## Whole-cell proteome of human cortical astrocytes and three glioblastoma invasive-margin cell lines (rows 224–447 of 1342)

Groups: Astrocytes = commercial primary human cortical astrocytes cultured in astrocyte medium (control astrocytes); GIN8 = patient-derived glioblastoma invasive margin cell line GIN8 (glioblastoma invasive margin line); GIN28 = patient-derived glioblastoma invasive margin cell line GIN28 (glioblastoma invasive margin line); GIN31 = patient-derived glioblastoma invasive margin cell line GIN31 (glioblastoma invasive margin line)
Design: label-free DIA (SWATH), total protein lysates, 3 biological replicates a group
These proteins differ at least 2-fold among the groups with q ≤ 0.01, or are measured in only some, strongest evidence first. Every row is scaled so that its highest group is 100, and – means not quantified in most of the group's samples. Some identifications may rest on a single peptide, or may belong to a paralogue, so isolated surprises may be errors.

| gene name | protein id | protein name | Astrocytes | GIN8 | GIN28 | GIN31 |
| --- | --- | --- | --- | --- | --- | --- |
| CAT | P04040 | Catalase | 77 | 50 | 100 | 18 |
| LDHA | P00338 | L-lactate dehydrogenase A chain | 50 | 31 | 100 | 62 |
| DHRS1 | Q96LJ7 | Dehydrogenase/reductase SDR family member 1 | 100 | 40 | 22 | – |
| PDLIM5 | Q96HC4 | PDZ and LIM domain protein 5 | 70 | 55 | 24 | 100 |
| CD9 | P21926 | CD9 antigen | 23 | 30 | – | 100 |
| NSA2 | O95478 | Ribosome biogenesis protein NSA2 homolog | 53 | 70 | 100 | 27 |
| MYOF | Q9NZM1 | Myoferlin | 100 | 29 | 32 | 46 |
| SFXN1 | Q9H9B4 | Sideroflexin-1 | 100 | 66 | 92 | 33 |
| PTBP2 | Q9UKA9 | Polypyrimidine tract-binding protein 2 | 20 | 100 | 46 | – |
| TST | Q16762 | Thiosulfate sulfurtransferase | 100 | 23 | 38 | 47 |
| FAM120C | Q9NX05 | Constitutive coactivator of PPAR-gamma-like protein 2 | 19 | 76 | 59 | 100 |
| LAMTOR3 | Q9UHA4 | Ragulator complex protein LAMTOR3 | 100 | 40 | 25 | 29 |
| ADRM1 | Q16186 | Proteasomal ubiquitin receptor ADRM1 | 29 | 60 | 27 | 100 |
| GTF2F2 | P13984 | General transcription factor IIF subunit 2 | 24 | 65 | 100 | 40 |
| ANXA11 | P50995 | Annexin A11 | 100 | 23 | 37 | 40 |
| MYO1C | O00159 | Unconventional myosin-Ic | 48 | 56 | 27 | 100 |
| AASS | Q9UDR5 | Alpha-aminoadipic semialdehyde synthase, mitochondrial | 100 | 30 | 34 | 58 |
| SEPTIN11 | Q9NVA2 | Septin-11 | 58 | 45 | 22 | 100 |
| SNTB2 | Q13425 | Beta-2-syntrophin | 39 | 40 | 26 | 100 |
| MGAT1 | P26572 | Alpha-1,3-mannosyl-glycoprotein 2-beta-N-acetylglucosaminyltransferase | 100 | 28 | 86 | – |
| MYDGF | Q969H8 | Myeloid-derived growth factor | 39 | 32 | 29 | 100 |
| LIMA1 | Q9UHB6 | LIM domain and actin-binding protein 1 | 26 | 33 | 22 | 100 |
| MCCC2 | Q9HCC0 | Methylcrotonoyl-CoA carboxylase beta chain, mitochondrial | 100 | 100 | 92 | 32 |
| ZCCHC8 | Q6NZY4 | Zinc finger CCHC domain-containing protein 8 | 100 | 74 | 13 | 38 |
| TPT1 | P13693 | Translationally-controlled tumor protein | 21 | 100 | 96 | 89 |
| ACTN4 | O43707 | Alpha-actinin-4 | 60 | 50 | 32 | 100 |
| LAMTOR1 | Q6IAA8 | Ragulator complex protein LAMTOR1 | 78 | 100 | 23 | 22 |
| CTNNA1 | P35221 | Catenin alpha-1 | 44 | 36 | 30 | 100 |
| LPCAT2 | Q7L5N7 | Lysophosphatidylcholine acyltransferase 2 | 100 | – | – | 20 |
| RUNX2 | Q13950 | Runt-related transcription factor 2 | 58 | 50 | 100 | 26 |
| NT5C3A | Q9H0P0 | Cytosolic 5'-nucleotidase 3A | 18 | 100 | 40 | 46 |
| ARHGEF2 | Q92974 | Rho guanine nucleotide exchange factor 2 | 23 | 50 | 49 | 100 |
| SMC2 | O95347 | Structural maintenance of chromosomes protein 2 | 29 | 100 | 64 | 94 |
| MYL12B/MYL12A | O14950 | Myosin regulatory light chain 12B | 65 | 53 | 31 | 100 |
| SPECC1L | Q69YQ0 | Cytospin-A | – | 47 | 17 | 100 |
| FLOT2 | Q14254 | Flotillin-2 | 100 | 79 | 31 | 57 |
| PPIA | P62937 | Peptidyl-prolyl cis-trans isomerase A | 29 | 66 | 98 | 100 |
| ZNF706 | Q9Y5V0 | Zinc finger protein 706 | 20 | 100 | 64 | 80 |
| CAV1 | Q03135 | Caveolin-1 | 44 | 49 | 30 | 100 |
| GTF3C5 | Q9Y5Q8 | General transcription factor 3C polypeptide 5 | 24 | 100 | 29 | 38 |
| KIF4A | O95239 | Chromosome-associated kinesin KIF4A | 19 | 100 | 59 | 44 |
| SLC39A14 | Q15043 | Metal cation symporter ZIP14 | 24 | 49 | 100 | 84 |
| MRC2 | Q9UBG0 | C-type mannose receptor 2 | 100 | 66 | 53 | 29 |
| UTRN | P46939 | Utrophin | 27 | 41 | 26 | 100 |
| ANXA6 | P08133 | Annexin A6 | 100 | 31 | 22 | 30 |
| TRMT1L | Q7Z2T5 | tRNA (guanine(27)-N(2))-dimethyltransferase | – | 100 | – | 14 |
| GNAI2 | P04899 | Guanine nucleotide-binding protein G(i) subunit alpha-2 | 50 | 29 | 33 | 100 |
| LDHB | P07195 | L-lactate dehydrogenase B chain | 100 | 80 | 55 | 35 |
| ABCF1 | Q8NE71 | ATP-binding cassette sub-family F member 1 | 32 | 81 | 100 | 73 |
| TPM2 | P07951 | Tropomyosin beta chain | 100 | – | 27 | – |
| PPA2 | Q9H2U2 | Inorganic pyrophosphatase 2, mitochondrial | 100 | 40 | 28 | 47 |
| BAG2 | O95816 | BAG family molecular chaperone regulator 2 | 100 | 65 | 34 | – |
| OSBPL3 | Q9H4L5 | Oxysterol-binding protein-related protein 3 | 15 | 18 | – | 100 |
| MAVS | Q7Z434 | Mitochondrial antiviral-signaling protein | 41 | 100 | 26 | 83 |
| SDCBP | O00560 | Syntenin-1 | 29 | 84 | 23 | 100 |
| ATP6V0D1 | P61421 | V-type proton ATPase subunit d 1 | 100 | 30 | 34 | 23 |
| ITGB1 | P05556 | Integrin beta-1 | 96 | 100 | 34 | 68 |
| STOM | P27105 | Stomatin | 98 | 47 | 29 | 100 |
| RNF20 | Q5VTR2 | E3 ubiquitin-protein ligase BRE1A | 24 | 100 | 51 | 60 |
| ALPL | P05186 | Alkaline phosphatase, tissue-nonspecific isozyme | 25 | – | 100 | – |
| MORF4L2 | Q15014 | Mortality factor 4-like protein 2 | 27 | 100 | 74 | 55 |
| BCS1L | Q9Y276 | Mitochondrial chaperone BCS1 | 100 | 59 | 48 | 29 |
| SLC43A3 | Q8NBI5 | Equilibrative nucleobase transporter 1 | – | 24 | 37 | 100 |
| SEC23A | Q15436 | Protein transport protein Sec23A | 87 | 29 | 100 | 42 |
| MVP | Q14764 | Major vault protein | 100 | 33 | 44 | 48 |
| TXN | P10599 | Thioredoxin | 54 | 91 | 100 | 13 |
| NAT14 | Q8WUY8 | Probable N-acetyltransferase 14 | 100 | 28 | 81 | – |
| EEF1D | P29692 | Elongation factor 1-delta | 30 | 56 | 100 | 27 |
| RDH11 | Q8TC12 | Retinol dehydrogenase 11 | 100 | 44 | 75 | 31 |
| BAG6 | P46379 | Large proline-rich protein BAG6 | 31 | 81 | 28 | 100 |
| LDAH | Q9H6V9 | Lipid droplet-associated hydrolase | 100 | 39 | 53 | 24 |
| BPNT2 | Q9NX62 | Golgi-resident adenosine 3',5'-bisphosphate 3'-phosphatase | 61 | 51 | 100 | 30 |
| YARS1 | P54577 | Tyrosine--tRNA ligase, cytoplasmic | 31 | 64 | 100 | 33 |
| FKBP10 | Q96AY3 | Peptidyl-prolyl cis-trans isomerase FKBP10 | 100 | 51 | 35 | 31 |
| GLUD1 | P00367 | Glutamate dehydrogenase 1, mitochondrial | 100 | 36 | 53 | 56 |
| HUWE1 | Q7Z6Z7 | E3 ubiquitin-protein ligase HUWE1 | 20 | 72 | 19 | 100 |
| ATL3 | Q6DD88 | Atlastin-3 | 62 | 32 | 67 | 100 |
| AK3 | Q9UIJ7 | GTP:AMP phosphotransferase AK3, mitochondrial | 100 | 34 | 55 | 91 |
| ENPP1 | P22413 | Ectonucleotide pyrophosphatase/phosphodiesterase family member 1 | 25 | 49 | – | 100 |
| CSRP1 | P21291 | Cysteine and glycine-rich protein 1 | 67 | 63 | 24 | 100 |
| GJA1 | P17302 | Gap junction alpha-1 protein | 87 | 100 | 63 | 28 |
| QSOX2 | Q6ZRP7 | Sulfhydryl oxidase 2 | 37 | 22 | 100 | – |
| AKR1B1 | P15121 | Aldo-keto reductase family 1 member B1 | 29 | 100 | 66 | 72 |
| MKRN2 | Q9H000 | E3 ubiquitin-protein ligase makorin-2 | 16 | 61 | 100 | 93 |
| BCAM | P50895 | Basal cell adhesion molecule | 100 | 22 | 18 | 25 |
| SRSF2 | Q01130 | Serine/arginine-rich splicing factor 2 | 73 | 43 | 100 | 31 |
| CGAS | Q8N884 | Cyclic GMP-AMP synthase | – | 100 | 24 | – |
| ITPR3 | Q14573 | Inositol 1,4,5-trisphosphate-gated calcium channel ITPR3 | 32 | 100 | 42 | 41 |
| COL1A2 | P08123 | Collagen alpha-2(I) chain | 100 | 37 | 47 | 25 |
| TOE1 | Q96GM8 | Target of EGR1 protein 1 | 24 | 100 | 81 | 52 |
| PLP2 | Q04941 | Proteolipid protein 2 | 48 | 100 | 26 | 91 |
| PXK | Q7Z7A4 | PX domain-containing protein kinase-like protein | – | 45 | 100 | 20 |
| CNN2 | Q99439 | Calponin-2 | 97 | 39 | 36 | 100 |
| LDLR | P01130 | Low-density lipoprotein receptor | 100 | 41 | 25 | 63 |
| PLGRKT | Q9HBL7 | Plasminogen receptor (KT) | 100 | 35 | 60 | 69 |
| SCD | O00767 | Stearoyl-CoA desaturase | 100 | 28 | 43 | 23 |
| MCTS1 | Q9ULC4 | Malignant T-cell-amplified sequence 1 | 27 | 62 | 100 | 58 |
| HSPH1 | Q92598 | Heat shock protein 105 kDa | 32 | 52 | 77 | 100 |
| NPTN | Q9Y639 | Neuroplastin | 42 | 58 | 29 | 100 |
| MOGS | Q13724 | Mannosyl-oligosaccharide glucosidase | 100 | 34 | 55 | 48 |
| PARP1 | P09874 | Poly [ADP-ribose] polymerase 1 | 48 | 100 | 46 | 36 |
| SEPTIN7 | Q16181 | Septin-7 | 25 | 51 | 37 | 100 |
| ACP2 | P11117 | Lysosomal acid phosphatase | 100 | 15 | 78 | 13 |
| SFXN3 | Q9BWM7 | Sideroflexin-3 | 100 | 57 | 39 | 36 |
| TOP2A | P11388 | DNA topoisomerase 2-alpha | 26 | 100 | 44 | 53 |
| CANX | P27824 | Calnexin | 81 | 54 | 100 | 35 |
| CYB5R1 | Q9UHQ9 | NADH-cytochrome b5 reductase 1 | 71 | 71 | 33 | 100 |
| ACADM | P11310 | Medium-chain specific acyl-CoA dehydrogenase, mitochondrial | 29 | 93 | 100 | 40 |
| OGT | O15294 | UDP-N-acetylglucosamine--peptide N-acetylglucosaminyltransferase 110 kDa subunit | 31 | 100 | 61 | 68 |
| JUNB | P17275 | Transcription factor JunB | 26 | 100 | 44 | 40 |
| MAP1LC3A | Q9H492 | Microtubule-associated protein 1 light chain 3 alpha | 100 | 32 | 46 | 66 |
| ERAP1 | Q9NZ08 | Endoplasmic reticulum aminopeptidase 1 | 100 | 87 | 47 | 25 |
| SLC25A40 | Q8TBP6 | Mitochondrial glutathione transporter SLC25A40 | 29 | 68 | 40 | 100 |
| ABCE1 | P61221 | ATP-binding cassette sub-family E member 1 | 14 | 16 | 100 | 22 |
| WDR26 | Q9H7D7 | WD repeat-containing protein 26 | 18 | 30 | 20 | 100 |
| BRD3 | Q15059 | Bromodomain-containing protein 3 | 54 | 100 | 50 | 27 |
| CENPV | Q7Z7K6 | Centromere protein V | 100 | 36 | – | 26 |
| UBP1 | Q9NZI7 | Upstream-binding protein 1 | 51 | 26 | 100 | 39 |
| CKAP4 | Q07065 | Cytoskeleton-associated protein 4 | 100 | 37 | 75 | 47 |
| CAV2 | P51636 | Caveolin-2 | 72 | 28 | – | 100 |
| RAB6A | P20340 | Ras-related protein Rab-6A | 100 | 35 | 69 | 49 |
| KPNA4 | O00629 | Importin subunit alpha-3 | 34 | 45 | 44 | 100 |
| CKAP2 | Q8WWK9 | Cytoskeleton-associated protein 2 | 24 | 46 | 37 | 100 |
| RING1 | Q06587 | E3 ubiquitin-protein ligase RING1 | 25 | 100 | 38 | 42 |
| MANF | P55145 | Mesencephalic astrocyte-derived neurotrophic factor | 23 | 35 | 100 | 36 |
| EEF1B2 | P24534 | Elongation factor 1-beta | 37 | 42 | 100 | 26 |
| EPHA2 | P29317 | Ephrin type-A receptor 2 | 38 | 42 | 32 | 100 |
| SLC20A1 | Q8WUM9 | Sodium-dependent phosphate transporter 1 | 100 | – | 18 | – |
| IGF2BP3 | O00425 | Insulin-like growth factor 2 mRNA-binding protein 3 | 100 | 56 | 34 | 50 |
| CBX6 | O95503 | Chromobox protein homolog 6 | – | 100 | 22 | – |
| CSNK2A1 | P68400 | Casein kinase II subunit alpha | 29 | 71 | 47 | 100 |
| DNM2 | P50570 | Dynamin-2 | 34 | 75 | 48 | 100 |
| VRK1 | Q99986 | Serine/threonine-protein kinase VRK1 | 36 | 88 | 100 | 33 |
| HMGB2 | P26583 | High mobility group protein B2 | 34 | 48 | 86 | 100 |
| RHOT2 | Q8IXI1 | Mitochondrial Rho GTPase 2 | 100 | 53 | 81 | 33 |
| FOSL2 | P15408 | Fos-related antigen 2 | 28 | 65 | 100 | 78 |
| PDCD6 | O75340 | Programmed cell death protein 6 | 100 | 23 | 31 | 35 |
| ENDOD1 | O94919 | Endonuclease domain-containing 1 protein | 100 | 28 | 27 | 56 |
| ACTBL2 | Q562R1 | Beta-actin-like protein 2 | 66 | 48 | 37 | 100 |
| LGALS3 | P17931 | Galectin-3 | 65 | 46 | 27 | 100 |
| NCEH1 | Q6PIU2 | Neutral cholesterol ester hydrolase 1 | 44 | 36 | 76 | 100 |
| HMGB1 | P09429 | High mobility group protein B1 | 28 | 40 | 100 | 46 |
| TRIM28 | Q13263 | Transcription intermediary factor 1-beta | 44 | 79 | 33 | 100 |
| MBOAT7 | Q96N66 | Membrane-bound acylglycerophosphatidylinositol O-acyltransferase MBOAT7 | 100 | 36 | 72 | 58 |
| APP | P05067 | Amyloid-beta precursor protein | 51 | 100 | 28 | 78 |
| NASP | P49321 | Nuclear autoantigenic sperm protein | 30 | 100 | 58 | – |
| GNB4 | Q9HAV0 | Guanine nucleotide-binding protein subunit beta-4 | 51 | 45 | 32 | 100 |
| NTPCR | Q9BSD7 | Cancer-related nucleoside-triphosphatase | 16 | 100 | 71 | 18 |
| B3GAT3 | O94766 | Galactosylgalactosylxylosylprotein 3-beta-glucuronosyltransferase 3 | 97 | 27 | 100 | 38 |
| XPC | Q01831 | DNA repair protein complementing XP-C cells | 29 | 59 | 100 | 78 |
| PGD | P52209 | 6-phosphogluconate dehydrogenase, decarboxylating | 100 | 35 | 87 | 36 |
| HLA-C | P10321 | HLA class I histocompatibility antigen, C alpha chain | 40 | 100 | 26 | 44 |
| SRC | P12931 | Proto-oncogene tyrosine-protein kinase Src | 47 | 55 | 39 | 100 |
| CPT1A | P50416 | Carnitine O-palmitoyltransferase 1, liver isoform | 35 | 57 | 42 | 100 |
| CTSC | P53634 | Dipeptidyl peptidase 1 | 100 | 37 | – | 31 |
| TMA7 | Q9Y2S6 | Translation machinery-associated protein 7 | 25 | 75 | 100 | 67 |
| IQGAP1 | P46940 | Ras GTPase-activating-like protein IQGAP1 | 45 | 35 | 50 | 100 |
| NUP153 | P49790 | Nuclear pore complex protein Nup153 | 38 | 100 | 55 | 98 |
| SIGMAR1 | Q99720 | Sigma non-opioid intracellular receptor 1 | 100 | 35 | 89 | 51 |
| GALNT1 | Q10472 | Polypeptide N-acetylgalactosaminyltransferase 1 | 100 | 29 | 28 | – |
| FAM210B | Q96KR6 | Protein FAM210B, mitochondrial | 100 | 24 | 17 | 39 |
| NELFB | Q8WX92 | Negative elongation factor B | 24 | 100 | 71 | 64 |
| NCLN | Q969V3 | BOS complex subunit NCLN | 100 | 35 | 57 | 58 |
| TMEM65 | Q6PI78 | Transmembrane protein 65 | 56 | 100 | 27 | 58 |
| PFN2 | P35080 | Profilin-2 | 100 | 43 | 86 | 27 |
| POGLUT2 | Q6UW63 | Protein O-glucosyltransferase 2 | 100 | 82 | 36 | 26 |
| OCIAD1 | Q9NX40 | OCIA domain-containing protein 1 | 100 | 60 | 58 | 38 |
| ACOX1 | Q15067 | Peroxisomal acyl-coenzyme A oxidase 1 | 100 | 56 | 66 | 35 |
| BRD8 | Q9H0E9 | Bromodomain-containing protein 8 | 25 | 100 | 90 | 21 |
| DARS2 | Q6PI48 | Aspartate--tRNA ligase, mitochondrial | 52 | 100 | 36 | 51 |
| FASN | P49327 | Fatty acid synthase | 100 | 32 | 31 | 38 |
| ATAD3B | Q5T9A4 | ATPase family AAA domain-containing protein 3B | 53 | 64 | 100 | 25 |
| EPDR1 | Q9UM22 | Mammalian ependymin-related protein 1 | 27 | 26 | 30 | 100 |
| TMEM87A | Q8NBN3 | Transmembrane protein 87A | 100 | 35 | 46 | 21 |
| KPNA2 | P52292 | Importin subunit alpha-1 | 29 | 100 | 43 | 73 |
| CLIP2 | Q9UDT6 | CAP-Gly domain-containing linker protein 2 | – | 25 | 45 | 100 |
| SARS1 | P49591 | Serine--tRNA ligase, cytoplasmic | 50 | 62 | 100 | 28 |
| SLC25A4 | P12235 | ADP/ATP translocase 1 | 100 | 42 | 34 | 54 |
| STBD1 | O95210 | Starch-binding domain-containing protein 1 | 65 | 50 | 25 | 100 |
| MDC1 | Q14676 | Mediator of DNA damage checkpoint protein 1 | 33 | 70 | 76 | 100 |
| TOR4A | Q9NXH8 | Torsin-4A | 100 | – | – | 22 |
| FKBP7 | Q9Y680 | Peptidyl-prolyl cis-trans isomerase FKBP7 | 100 | 64 | 58 | 31 |
| EIF5 | P55010 | Eukaryotic translation initiation factor 5 | 28 | 49 | 100 | 60 |
| CYBRD1 | Q53TN4 | Plasma membrane ascorbate-dependent reductase CYBRD1 | 27 | 24 | – | 100 |
| MYH9 | P35579 | Myosin-9 | 56 | 50 | 35 | 100 |
| ARSA | P15289 | Arylsulfatase A | 100 | 24 | 42 | 43 |
| CENPF | P49454 | Centromere protein F | 50 | 100 | 28 | 66 |
| IFI16 | Q16666 | Gamma-interferon-inducible protein 16 | 41 | 100 | 39 | 35 |
| SELENON | Q9NZV5 | Selenoprotein N | 100 | 51 | 21 | 41 |
| NFIX | Q14938 | Nuclear factor 1 X-type | 27 | 66 | 56 | 100 |
| IARS2 | Q9NSE4 | Isoleucine--tRNA ligase, mitochondrial | 57 | 71 | 38 | 100 |
| NUCKS1 | Q9H1E3 | Nuclear ubiquitous casein and cyclin-dependent kinase substrate 1 | 21 | 100 | 38 | 47 |
| MORC2 | Q9Y6X9 | ATPase MORC2 | 27 | 100 | 32 | 51 |
| ERGIC1 | Q969X5 | Endoplasmic reticulum-Golgi intermediate compartment protein 1 | 100 | 37 | 74 | 43 |
| DDX46 | Q7L014 | Probable ATP-dependent RNA helicase DDX46 | 35 | 100 | 92 | 64 |
| NCSTN | Q92542 | Nicastrin | 100 | 92 | 32 | 87 |
| ELMOD2 | Q8IZ81 | ELMO domain-containing protein 2 | 100 | 32 | 44 | 36 |
| GOLGB1 | Q14789 | Golgin subfamily B member 1 | 100 | 38 | 90 | 22 |
| ATP5MJ | P56378 | ATP synthase F(0) complex subunit j, mitochondrial | 100 | 49 | 33 | 60 |
| SRPRB | Q9Y5M8 | Signal recognition particle receptor subunit beta | 88 | 55 | 100 | 39 |
| FSCN1 | Q16658 | Fascin | 100 | 62 | 34 | 74 |
| MSMO1 | Q15800 | Methylsterol monooxygenase 1 | 100 | 22 | 21 | 31 |
| HLA-H | P01893 | Putative HLA class I histocompatibility antigen, alpha chain H | 19 | 56 | 27 | 100 |
| RAN | P62826 | GTP-binding nuclear protein Ran | 45 | 58 | 100 | 38 |
| NF2 | P35240 | Merlin | 60 | 32 | 33 | 100 |
| SPTLC2 | O15270 | Serine palmitoyltransferase 2 | 100 | 33 | 37 | 34 |
| FABP5 | Q01469 | Fatty acid-binding protein 5 | 100 | – | 32 | – |
| GATAD2B | Q8WXI9 | Transcriptional repressor p66-beta | 35 | 100 | 36 | 63 |
| FKBP1A | P62942 | Peptidyl-prolyl cis-trans isomerase FKBP1A | 45 | 100 | 35 | 96 |
| DCAKD | Q8WVC6 | Dephospho-CoA kinase domain-containing protein | 97 | 39 | 100 | 59 |
| RAVER1 | Q8IY67 | Ribonucleoprotein PTB-binding 1 | – | 100 | 23 | – |
| RFC4 | P35249 | Replication factor C subunit 4 | 35 | 100 | 63 | 54 |
| COPS3 | Q9UNS2 | COP9 signalosome complex subunit 3 | 17 | 85 | 46 | 100 |
| NEU1 | Q99519 | Sialidase-1 | 20 | 62 | 33 | 100 |
| GNA13 | Q14344 | Guanine nucleotide-binding protein subunit alpha-13 | 34 | 60 | 33 | 100 |
| CAMK2D | Q13557 | Calcium/calmodulin-dependent protein kinase type II subunit delta | 76 | 34 | 41 | 100 |
| SEC11A | P67812 | Signal peptidase complex catalytic subunit SEC11A | 100 | 38 | 62 | 44 |
| APEX1 | P27695 | DNA repair nuclease/redox regulator APEX1 | 88 | 100 | 98 | 39 |
| SMARCD3 | Q6STE5 | SWI/SNF-related matrix-associated actin-dependent regulator of chromatin subfamily D member 3 | 83 | 63 | 27 | 100 |
| P3H3 | Q8IVL6 | Prolyl 3-hydroxylase 3 | 100 | 32 | 48 | 46 |
| PIN4 | Q9Y237 | Peptidyl-prolyl cis-trans isomerase NIMA-interacting 4 | 32 | 100 | 78 | 54 |
| CYB5B | O43169 | Cytochrome b5 type B | 100 | 42 | 59 | 37 |
| RBM4 | Q9BWF3 | RNA-binding protein 4 | 94 | 100 | 97 | 36 |
| SLC35B2 | Q8TB61 | Adenosine 3'-phospho 5'-phosphosulfate transporter 1 | 95 | 45 | 100 | 20 |